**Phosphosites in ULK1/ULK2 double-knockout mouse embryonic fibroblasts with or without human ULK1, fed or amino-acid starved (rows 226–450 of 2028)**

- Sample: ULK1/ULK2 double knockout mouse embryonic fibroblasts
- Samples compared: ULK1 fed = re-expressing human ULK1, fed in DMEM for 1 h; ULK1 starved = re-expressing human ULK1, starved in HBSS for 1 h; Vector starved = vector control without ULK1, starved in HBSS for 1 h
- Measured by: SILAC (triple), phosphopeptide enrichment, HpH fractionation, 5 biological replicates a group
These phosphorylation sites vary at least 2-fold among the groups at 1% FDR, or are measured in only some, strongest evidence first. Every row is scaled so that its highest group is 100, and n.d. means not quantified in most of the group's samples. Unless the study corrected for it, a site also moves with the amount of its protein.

- Ccdc88a S460 [Q5SNZ0]; ULK1 fed = 100, ULK1 starved = 99, Vector starved = 9
- Stx12 S2 [Q9ER00]; ULK1 fed = 100, ULK1 starved = 99, Vector starved = 18
- Dpysl3 T509 [Q62188]; ULK1 fed = 20, ULK1 starved = 88, Vector starved = 100
- Epb41l2 S153 [O70318]; ULK1 fed = 99, ULK1 starved = 100, Vector starved = 12
- Iqsec1 S260 [Q8R0S2]; ULK1 fed = 100, ULK1 starved = 96, Vector starved = 8
- Mme S6 [Q61391]; ULK1 fed = 100, ULK1 starved = 16, Vector starved = 22
- Sytl2 S535 [Q99N50]; ULK1 fed = 100, ULK1 starved = 78, Vector starved = 11
- Usp8 S153 [Q80U87]; ULK1 fed = 18, ULK1 starved = 89, Vector starved = 100
- Nop56 S554 [Q9D6Z1]; ULK1 fed = 100, ULK1 starved = 30, Vector starved = 20
- Tor1aip2 S15 [Q8BYU6]; ULK1 fed = 93, ULK1 starved = 100, Vector starved = 7
- Fgfr2 S587 [P21803]; ULK1 fed = 94, ULK1 starved = 100, Vector starved = 11
- Mlf1 S8 [Q9QWV4]; ULK1 fed = 100, ULK1 starved = 20, Vector starved = 10
- Ahnak S1535 [E9Q616]; ULK1 fed = 88, ULK1 starved = 100, Vector starved = 15
- Epb41l2 S152 [O70318]; ULK1 fed = 95, ULK1 starved = 100, Vector starved = 8
- Itpr3 S822 [P70227]; ULK1 fed = 72, ULK1 starved = 100, Vector starved = 9
- Fkbp8 S348 [O35465]; ULK1 fed = 50, ULK1 starved = 100, Vector starved = 7
- Tmx3 S435 [Q8BXZ1]; ULK1 fed = 89, ULK1 starved = 100, Vector starved = 18
- Atp2a2 S580 [O55143]; ULK1 fed = 88, ULK1 starved = 100, Vector starved = 7
- Qdpr S56 [Q8BVI4]; ULK1 fed = 100, ULK1 starved = 93, Vector starved = 10
- Ndrg1 T328 [Q62433]; ULK1 fed = 100, ULK1 starved = 10, Vector starved = 9
- Ric1 S1169 [Q69ZJ7]; ULK1 fed = 94, ULK1 starved = 100, Vector starved = 12
- Per2 S624 [O54943]; ULK1 fed = 22, ULK1 starved = 67, Vector starved = 100
- Rrbp1 S818 [Q99PL5]; ULK1 fed = 98, ULK1 starved = 100, Vector starved = 9
- Dnajc25 S292 [A2ALW5]; ULK1 fed = 100, ULK1 starved = 75, Vector starved = 10
- Ate1 S149 [Q9Z2A5]; ULK1 fed = 97, ULK1 starved = 100, Vector starved = 14
- Rer1 S10 [Q9CQU3]; ULK1 fed = 88, ULK1 starved = 100, Vector starved = 8
- Trim33 S1134 [Q99PP7]; ULK1 fed = 100, ULK1 starved = 30, Vector starved = 18
- Iws1 S667 [Q8C1D8]; ULK1 fed = 100, ULK1 starved = 19, Vector starved = 16
- Cavin1 S177 [O54724]; ULK1 fed = 100, ULK1 starved = 68, Vector starved = 14
- Oxr1 S334 [Q4KMM3]; ULK1 fed = 74, ULK1 starved = 100, Vector starved = 7
- Dpy30 S26 [Q99LT0]; ULK1 fed = 81, ULK1 starved = 100, Vector starved = 16
- Flnc S2234 [Q8VHX6]; ULK1 fed = 100, ULK1 starved = 19, Vector starved = 24
- Scap S1051 [Q6GQT6]; ULK1 fed = 100, ULK1 starved = 86, Vector starved = 18
- Srp72 S509 [F8VQC1]; ULK1 fed = 100, ULK1 starved = 75, Vector starved = 11
- Tmem19 S293 [Q91W52]; ULK1 fed = 100, ULK1 starved = 100, Vector starved = 18
- Pprc1 S1059 [Q6NZN1]; ULK1 fed = 100, ULK1 starved = 25, Vector starved = 14
- Snx6 S194 [Q6P8X1]; ULK1 fed = 83, ULK1 starved = 100, Vector starved = 8
- Epb41 S668 [P48193]; ULK1 fed = 93, ULK1 starved = 100, Vector starved = 17
- Trps1 S489 [Q925H1]; ULK1 fed = 100, ULK1 starved = 90, Vector starved = 15
- Pkp1 S4 [P97350]; ULK1 fed = 100, ULK1 starved = 34, Vector starved = 18
- Vapa S164 [Q9WV55]; ULK1 fed = 68, ULK1 starved = 100, Vector starved = 11
- Pfkp S772 [Q9WUA3]; ULK1 fed = 57, ULK1 starved = 100, Vector starved = 11
- Clptm1 S461 [Q8VBZ3]; ULK1 fed = 75, ULK1 starved = 100, Vector starved = 6
- Supt3 S318 [B0QZW4]; ULK1 fed = 100, ULK1 starved = 29, Vector starved = 20
- Tomm70 S105 [Q9CZW5]; ULK1 fed = 87, ULK1 starved = 100, Vector starved = 25
- Gng12 S26 [Q9DAS9]; ULK1 fed = 100, ULK1 starved = 72, Vector starved = 17
- Eif4ebp1 T45 [Q60876]; ULK1 fed = 100, ULK1 starved = 28, Vector starved = 17
- Cast S442 [P51125]; ULK1 fed = 61, ULK1 starved = 100, Vector starved = 12
- Rb1cc1 S261 [Q9ESK9]; ULK1 fed = 65, ULK1 starved = 100, Vector starved = 18
- Fmn1 S837 [Q05860]; ULK1 fed = 51, ULK1 starved = 100, Vector starved = 8
- Amot S693 [Q8VHG2]; ULK1 fed = 16, ULK1 starved = 52, Vector starved = 100
- Prune2 S2638 [Q52KR3]; ULK1 fed = 24, ULK1 starved = 72, Vector starved = 100
- Wrnip1 S75 [Q91XU0]; ULK1 fed = 100, ULK1 starved = 28, Vector starved = 22
- Larp1 S743 [Q6ZQ58]; ULK1 fed = 100, ULK1 starved = 15, Vector starved = 10
- Itpr3 S954 [P70227]; ULK1 fed = 97, ULK1 starved = 100, Vector starved = 10
- Hnrnpm S467 [Q9D0E1]; ULK1 fed = 98, ULK1 starved = 100, Vector starved = 22
- Exoc1 S548 [Q8R3S6]; ULK1 fed = 89, ULK1 starved = 100, Vector starved = 13
- Ezr S535 [P26040]; ULK1 fed = 100, ULK1 starved = 93, Vector starved = 14
- Ptpn1 S295 [P35821]; ULK1 fed = 64, ULK1 starved = 100, Vector starved = 15
- Golgb1 S181 [E9PVZ8]; ULK1 fed = 100, ULK1 starved = 98, Vector starved = 23
- Bmpr2 S680 [O35607]; ULK1 fed = 44, ULK1 starved = 100, Vector starved = 10
- Daglb S575 [Q91WC9]; ULK1 fed = 100, ULK1 starved = 89, Vector starved = 13
- Ppfibp1 S403 [Q8C8U0]; ULK1 fed = 100, ULK1 starved = 96, Vector starved = 22
- Myof S1023 [Q69ZN7]; ULK1 fed = 89, ULK1 starved = 100, Vector starved = 8
- Ppp6r2 S289 [Q8R3Q2]; ULK1 fed = 72, ULK1 starved = 100, Vector starved = 21
- Ptpn12 S323 [P35831]; ULK1 fed = 81, ULK1 starved = 100, Vector starved = 10
- Vcl S726 [Q64727]; ULK1 fed = 87, ULK1 starved = 100, Vector starved = 21
- Gcn1 S937 [E9PVA8]; ULK1 fed = 94, ULK1 starved = 100, Vector starved = 16
- Bri3bp S250 [Q8BXV2]; ULK1 fed = 65, ULK1 starved = 100, Vector starved = 12
- Rhbdf1 S283 [Q6PIX5]; ULK1 fed = 100, ULK1 starved = 24, Vector starved = 17
- Uvrag S549 [Q8K245]; ULK1 fed = 100, ULK1 starved = 48, Vector starved = 18
- Akap1 S103 [O08715]; ULK1 fed = 100, ULK1 starved = 26, Vector starved = 24
- Flnb S658 [Q80X90]; ULK1 fed = 73, ULK1 starved = 100, Vector starved = 19
- Ahnak2 S517 [E9PYB0]; ULK1 fed = 100, ULK1 starved = 48, Vector starved = 16
- Prune2 S2710 [Q52KR3]; ULK1 fed = 21, ULK1 starved = 75, Vector starved = 100
- Ahnak T4950 [E9Q616]; ULK1 fed = 100, ULK1 starved = 15, Vector starved = 18
- E2f7 T61 [Q6S7F2]; ULK1 fed = 100, ULK1 starved = 19, Vector starved = 31
- Osbpl9 S314 [A2A8Z1]; ULK1 fed = 57, ULK1 starved = 100, Vector starved = 10
- Mapk3 Y205 [Q63844]; ULK1 fed = 100, ULK1 starved = 14, Vector starved = 21
- Ndufb7 S73 [Q9CR61]; ULK1 fed = 100, ULK1 starved = 35, Vector starved = 18
- Map2 S583 [P20357]; ULK1 fed = 100, ULK1 starved = 49, Vector starved = 7
- Pdlim1 S185 [O70400]; ULK1 fed = 70, ULK1 starved = 100, Vector starved = 19
- Mdm2 S183 [P23804]; ULK1 fed = 100, ULK1 starved = 35, Vector starved = 23
- Tcirg1 S684 [Q9JHF5]; ULK1 fed = 100, ULK1 starved = 56, Vector starved = 16
- Afdn S1795 [Q9QZQ1]; ULK1 fed = 100, ULK1 starved = 12, Vector starved = 12
- Ctdp1 S830 [Q7TSG2]; ULK1 fed = 100, ULK1 starved = 19, Vector starved = 21
- Irs2 S303 [P81122]; ULK1 fed = 100, ULK1 starved = 38, Vector starved = 20
- Cnnm4 S659 [Q69ZF7]; ULK1 fed = 45, ULK1 starved = 100, Vector starved = 19
- Gbf1 S331 [Q6DFZ1]; ULK1 fed = 70, ULK1 starved = 100, Vector starved = 12
- Pi4k2a S462 [Q2TBE6]; ULK1 fed = 100, ULK1 starved = 25, Vector starved = 23
- Carhsp1 S53 [Q9CR86]; ULK1 fed = 100, ULK1 starved = 36, Vector starved = 24
- Golgb1 S164 [E9PVZ8]; ULK1 fed = 82, ULK1 starved = 100, Vector starved = 11
- Farp1 S875 [F8VPU2]; ULK1 fed = 100, ULK1 starved = 33, Vector starved = 24
- Gtf2f1 T437 [Q3THK3]; ULK1 fed = 20, ULK1 starved = 68, Vector starved = 100
- Pola2 S205 [P33611]; ULK1 fed = 98, ULK1 starved = 100, Vector starved = 8
- Kctd12 S178 [Q6WVG3]; ULK1 fed = 31, ULK1 starved = 13, Vector starved = 100
- Tor4a S4 [Q8BH02]; ULK1 fed = 100, ULK1 starved = 64, Vector starved = 10
- Acbd5 S173 [Q5XG73]; ULK1 fed = 73, ULK1 starved = 100, Vector starved = 8
- Prkar1a S9 [Q9DBC7]; ULK1 fed = 94, ULK1 starved = 100, Vector starved = 6
- Rab3gap1 S536 [Q80UJ7]; ULK1 fed = 100, ULK1 starved = 53, Vector starved = 19
- Rpl26 S32 [P61255]; ULK1 fed = 100, ULK1 starved = 34, Vector starved = 20
- Mideas S456 [E9Q2I4]; ULK1 fed = 100, ULK1 starved = 26, Vector starved = 25
- Hdlbp S667 [Q8VDJ3]; ULK1 fed = 82, ULK1 starved = 100, Vector starved = 19
- Copb1 S644 [Q9JIF7]; ULK1 fed = 65, ULK1 starved = 100, Vector starved = 16
- Ahnak S4300 [E9Q616]; ULK1 fed = 100, ULK1 starved = 71, Vector starved = 24
- Yme1l1 S646 [O88967]; ULK1 fed = 84, ULK1 starved = 100, Vector starved = 12
- Mtdh S215 [Q80WJ7]; ULK1 fed = 100, ULK1 starved = 55, Vector starved = 5
- Ywhaz S28 [P63101]; ULK1 fed = 93, ULK1 starved = 100, Vector starved = 16
- Clcn7 S47 [O70496]; ULK1 fed = 75, ULK1 starved = 100, Vector starved = 9
- Kctd12 S202 [Q6WVG3]; ULK1 fed = 41, ULK1 starved = 14, Vector starved = 100
- Cct8 S269 [P42932]; ULK1 fed = 85, ULK1 starved = 100, Vector starved = 12
- Calcoco1 S208 [Q8CGU1]; ULK1 fed = 48, ULK1 starved = 100, Vector starved = 21
- Apbb2 S123 [Q9DBR4]; ULK1 fed = 100, ULK1 starved = 22, Vector starved = 27
- Bltp1 S2726 [A2AAE1]; ULK1 fed = 100, ULK1 starved = 98, Vector starved = 26
- Sash1 S380 [P59808]; ULK1 fed = 100, ULK1 starved = 74, Vector starved = 19
- Rtn4 S961 [Q99P72]; ULK1 fed = 100, ULK1 starved = 96, Vector starved = 20
- Mtdh S522 [Q80WJ7]; ULK1 fed = 90, ULK1 starved = 100, Vector starved = 9
- Rab8b S183 [P61028]; ULK1 fed = 92, ULK1 starved = 100, Vector starved = 24
- Atrx S586 [Q61687]; ULK1 fed = 28, ULK1 starved = 100, Vector starved = 99
- Gtf2f1 S433 [Q3THK3]; ULK1 fed = 22, ULK1 starved = 76, Vector starved = 100
- Cic S807 [Q924A2]; ULK1 fed = 24, ULK1 starved = 64, Vector starved = 100
- Pnisr S290 [A2AJT4]; ULK1 fed = 100, ULK1 starved = 26, Vector starved = 25
- Mia3 S1414 [Q8BI84]; ULK1 fed = 78, ULK1 starved = 100, Vector starved = 16
- Pdcd11 S1468 [Q6NS46]; ULK1 fed = 100, ULK1 starved = 39, Vector starved = 29
- Prune2 S1072 [Q52KR3]; ULK1 fed = 21, ULK1 starved = 61, Vector starved = 100
- Pcnx3 S156 [Q8VI59]; ULK1 fed = 60, ULK1 starved = 100, Vector starved = 8
- Strn S227 [O55106]; ULK1 fed = 97, ULK1 starved = 100, Vector starved = 11
- Akap9 S2463 [Q70FJ1]; ULK1 fed = 73, ULK1 starved = 100, Vector starved = 8
- Wdr83os T3 [Q6ZWX0]; ULK1 fed = 57, ULK1 starved = 100, Vector starved = 18
- Mef2c S222 [Q8CFN5]; ULK1 fed = 16, ULK1 starved = 19, Vector starved = 100
- Rnf2 S143 [Q9CQJ4]; ULK1 fed = 100, ULK1 starved = 97, Vector starved = 23
- Pea15 S90 [Q62048]; ULK1 fed = 94, ULK1 starved = 100, Vector starved = 14
- Csdc2 S48 [Q91YQ3]; ULK1 fed = 100, ULK1 starved = 21, Vector starved = 15
- Riok1 S4 [Q922Q2]; ULK1 fed = 97, ULK1 starved = 100, Vector starved = 22
- Cope S10 [O89079]; ULK1 fed = 51, ULK1 starved = 100, Vector starved = 15
- Mmgt1 S120 [Q8K273]; ULK1 fed = 90, ULK1 starved = 100, Vector starved = 15
- Atg9a S14 [Q68FE2]; ULK1 fed = 95, ULK1 starved = 100, Vector starved = 23
- Map1b S2030 [P14873]; ULK1 fed = 29, ULK1 starved = 100, Vector starved = 68
- Snx9 S127 [Q91VH2]; ULK1 fed = 100, ULK1 starved = 67, Vector starved = 7
- Faf2 S142 [Q3TDN2]; ULK1 fed = 100, ULK1 starved = 99, Vector starved = 14
- Wdfy3 S1011 [Q6VNB8]; ULK1 fed = 75, ULK1 starved = 100, Vector starved = 15
- Ehmt2 S285 [Q9Z148]; ULK1 fed = 100, ULK1 starved = 22, Vector starved = 13
- Mtdh S493 [Q80WJ7]; ULK1 fed = 93, ULK1 starved = 100, Vector starved = 6
- Slc9a1 S707 [Q61165]; ULK1 fed = 100, ULK1 starved = 21, Vector starved = 23
- Shmt2 S266 [Q9CZN7]; ULK1 fed = 25, ULK1 starved = 74, Vector starved = 100
- Hsp90ab1 S307 [P11499]; ULK1 fed = 95, ULK1 starved = 100, Vector starved = 26
- Jun S63 [P05627]; ULK1 fed = 100, ULK1 starved = 22, Vector starved = 21
- Lars1 S722 [Q8BMJ2]; ULK1 fed = 63, ULK1 starved = 100, Vector starved = 26
- Chd8 S2040 [Q09XV5]; ULK1 fed = 100, ULK1 starved = 31, Vector starved = 24
- Bcl2l13 S302 [P59017]; ULK1 fed = 97, ULK1 starved = 100, Vector starved = 22
- Amfr S485 [Q9R049]; ULK1 fed = 74, ULK1 starved = 100, Vector starved = 6
- Abcf1 S103 [Q6P542]; ULK1 fed = 34, ULK1 starved = 93, Vector starved = 100
- Irgm1 S48 [Q60766]; ULK1 fed = 98, ULK1 starved = 100, Vector starved = 6
- Abcc5 S553 [Q9R1X5]; ULK1 fed = 58, ULK1 starved = 100, Vector starved = 21
- Mier1 S482 [Q5UAK0]; ULK1 fed = 100, ULK1 starved = 33, Vector starved = 27
- Epb41 S58 [P48193]; ULK1 fed = 100, ULK1 starved = 58, Vector starved = 4
- Shroom2 S935 [A2ALU4]; ULK1 fed = 14, ULK1 starved = 100, Vector starved = 85
- Ctnna1 S690 [P26231]; ULK1 fed = 92, ULK1 starved = 100, Vector starved = 17
- Hspa12b S46 [Q9CZJ2]; ULK1 fed = 22, ULK1 starved = 22, Vector starved = 100
- Ctdspl2 S28 [Q8BG15]; ULK1 fed = 100, ULK1 starved = 22, Vector starved = 18
- Cast S518 [P51125]; ULK1 fed = 87, ULK1 starved = 100, Vector starved = 18
- Fkbp3 S36 [Q62446]; ULK1 fed = 100, ULK1 starved = 84, Vector starved = 23
- Cic T753 [Q924A2]; ULK1 fed = 24, ULK1 starved = 54, Vector starved = 100
- Hspa8 S362 [P63017]; ULK1 fed = 91, ULK1 starved = 100, Vector starved = 21
- Slc26a11 S573 [Q80ZD3]; ULK1 fed = 100, ULK1 starved = 73, Vector starved = 17
- Ndrg1 S330 [Q62433]; ULK1 fed = 100, ULK1 starved = 31, Vector starved = 21
- Patl1 T194 [Q3TC46]; ULK1 fed = 100, ULK1 starved = 31, Vector starved = 18
- Pask S612 [Q8CEE6]; ULK1 fed = 72, ULK1 starved = 100, Vector starved = 14
- Eea1 S49 [Q8BL66]; ULK1 fed = 100, ULK1 starved = 96, Vector starved = 16
- Rps6 S246 [P62754]; ULK1 fed = 100, ULK1 starved = 13, Vector starved = 5
- Cfl1 S156 [P18760]; ULK1 fed = 95, ULK1 starved = 100, Vector starved = 24
- Sun1 S48 [Q9D666]; ULK1 fed = 100, ULK1 starved = 36, Vector starved = 23
- Hspa9 S235 [P38647]; ULK1 fed = 59, ULK1 starved = 100, Vector starved = 15
- Stbd1 S82 [Q8C7E7]; ULK1 fed = 90, ULK1 starved = 100, Vector starved = 13
- Yap1 T104 [P46938]; ULK1 fed = 24, ULK1 starved = 65, Vector starved = 100
- Bclaf1 S258 [Q8K019]; ULK1 fed = 25, ULK1 starved = 91, Vector starved = 100
- Tpm1 S252 [P58771]; ULK1 fed = 80, ULK1 starved = 100, Vector starved = 18
- Macf1 S200 [Q69ZZ9]; ULK1 fed = 70, ULK1 starved = 100, Vector starved = 26
- Znf503 S107 [Q7TMA2]; ULK1 fed = 100, ULK1 starved = 29, Vector starved = 21
- Brd8 S683 [Q8R3B7]; ULK1 fed = 79, ULK1 starved = 100, Vector starved = 16
- Zw10 S14 [O54692]; ULK1 fed = 62, ULK1 starved = 100, Vector starved = 26
- E2f7 S96 [Q6S7F2]; ULK1 fed = 100, ULK1 starved = 22, Vector starved = 32
- Tacc1 S545 [Q6Y685]; ULK1 fed = 98, ULK1 starved = 100, Vector starved = 8
- Znf106 S878 [O88466]; ULK1 fed = 100, ULK1 starved = 23, Vector starved = 20
- Cdk5rap2 S483 [Q8K389]; ULK1 fed = 78, ULK1 starved = 100, Vector starved = 15
- Tmem237 S119 [Q3V0J1]; ULK1 fed = 85, ULK1 starved = 100, Vector starved = 20
- Myc T73 [P01108]; ULK1 fed = 100, ULK1 starved = 26, Vector starved = 17
- Ahnak S4318 [E9Q616]; ULK1 fed = 100, ULK1 starved = 86, Vector starved = 18
- Rnf11 S19 [Q9QYK7]; ULK1 fed = 74, ULK1 starved = 100, Vector starved = 14
- Slc7a1 S457 [Q09143]; ULK1 fed = 51, ULK1 starved = 100, Vector starved = 18
- Phip S674 [Q8VDD9]; ULK1 fed = 100, ULK1 starved = 22, Vector starved = 25
- Sod1 S108 [P08228]; ULK1 fed = 100, ULK1 starved = 48, Vector starved = 25
- Arfip1 S36 [G5E8V9]; ULK1 fed = 57, ULK1 starved = 100, Vector starved = 12
- Cdv3 S131 [Q4VAA2]; ULK1 fed = 82, ULK1 starved = 100, Vector starved = 19
- Tsc2 S939 [Q61037]; ULK1 fed = 100, ULK1 starved = 25, Vector starved = 25
- Ahnak S792 [E9Q616]; ULK1 fed = 100, ULK1 starved = 72, Vector starved = 25
- Itgb1 S785 [P09055]; ULK1 fed = 100, ULK1 starved = 54, Vector starved = 14
- Eif4ebp1 T36 [Q60876]; ULK1 fed = 100, ULK1 starved = 31, Vector starved = 21
- Itsn1 S315 [Q9Z0R4]; ULK1 fed = 100, ULK1 starved = 26, Vector starved = 24
- Mospd2 S458 [Q9CWP6]; ULK1 fed = 100, ULK1 starved = 88, Vector starved = 12
- Fam114a1 S132 [Q9D281]; ULK1 fed = 100, ULK1 starved = 82, Vector starved = 18
- Ahnak S4890 [E9Q616]; ULK1 fed = 100, ULK1 starved = 30, Vector starved = 25
- Ahnak T4342 [E9Q616]; ULK1 fed = 100, ULK1 starved = 23, Vector starved = 25
- Skp1 T131 [Q9WTX5]; ULK1 fed = 27, ULK1 starved = 60, Vector starved = 100
- Irs2 T524 [P81122]; ULK1 fed = 100, ULK1 starved = 27, Vector starved = 28
- Rtn4 S11 [Q99P72]; ULK1 fed = 100, ULK1 starved = 37, Vector starved = 7
- Nup98 S704 [Q6PFD9]; ULK1 fed = 90, ULK1 starved = 100, Vector starved = 23
- Vapb S146 [Q9QY76]; ULK1 fed = 76, ULK1 starved = 100, Vector starved = 4
- Tmf1 S926 [B9EKI3]; ULK1 fed = 24, ULK1 starved = 28, Vector starved = 100
- Tmf1 T927 [B9EKI3]; ULK1 fed = 25, ULK1 starved = 27, Vector starved = 100
- Lsg1 S93 [Q3UM18]; ULK1 fed = 22, ULK1 starved = 100, Vector starved = 12
- Cast S655 [P51125]; ULK1 fed = 70, ULK1 starved = 100, Vector starved = 26
- Tmem9b S143 [Q9JJR8]; ULK1 fed = 88, ULK1 starved = 100, Vector starved = 18
- Vmp1 S23 [Q99KU0]; ULK1 fed = 60, ULK1 starved = 100, Vector starved = 26
- Bax S4 [Q07813]; ULK1 fed = 64, ULK1 starved = 100, Vector starved = 14
- Prune2 S1682 [Q52KR3]; ULK1 fed = 27, ULK1 starved = 68, Vector starved = 100
- Tanc2 S1462 [A2A690]; ULK1 fed = 100, ULK1 starved = 29, Vector starved = 29
- Mcm2 S170 [P97310]; ULK1 fed = 100, ULK1 starved = 89, Vector starved = 23
- Sh3bp4 S278 [Q921I6]; ULK1 fed = 29, ULK1 starved = 69, Vector starved = 100
- Acadsb S82 [Q9DBL1]; ULK1 fed = 69, ULK1 starved = 100, Vector starved = 14
- Lmod1 S550 [Q8BVA4]; ULK1 fed = 20, ULK1 starved = 47, Vector starved = 100
- Larp1 T759 [Q6ZQ58]; ULK1 fed = 100, ULK1 starved = 27, Vector starved = 13
- Cic S1080 [Q924A2]; ULK1 fed = 100, ULK1 starved = 24, Vector starved = 24
- Mmgt2 S115 [Q8R3L0]; ULK1 fed = 57, ULK1 starved = 100, Vector starved = 14
- Arhgap29 S1040 [Q8CGF1]; ULK1 fed = 100, ULK1 starved = 26, Vector starved = 30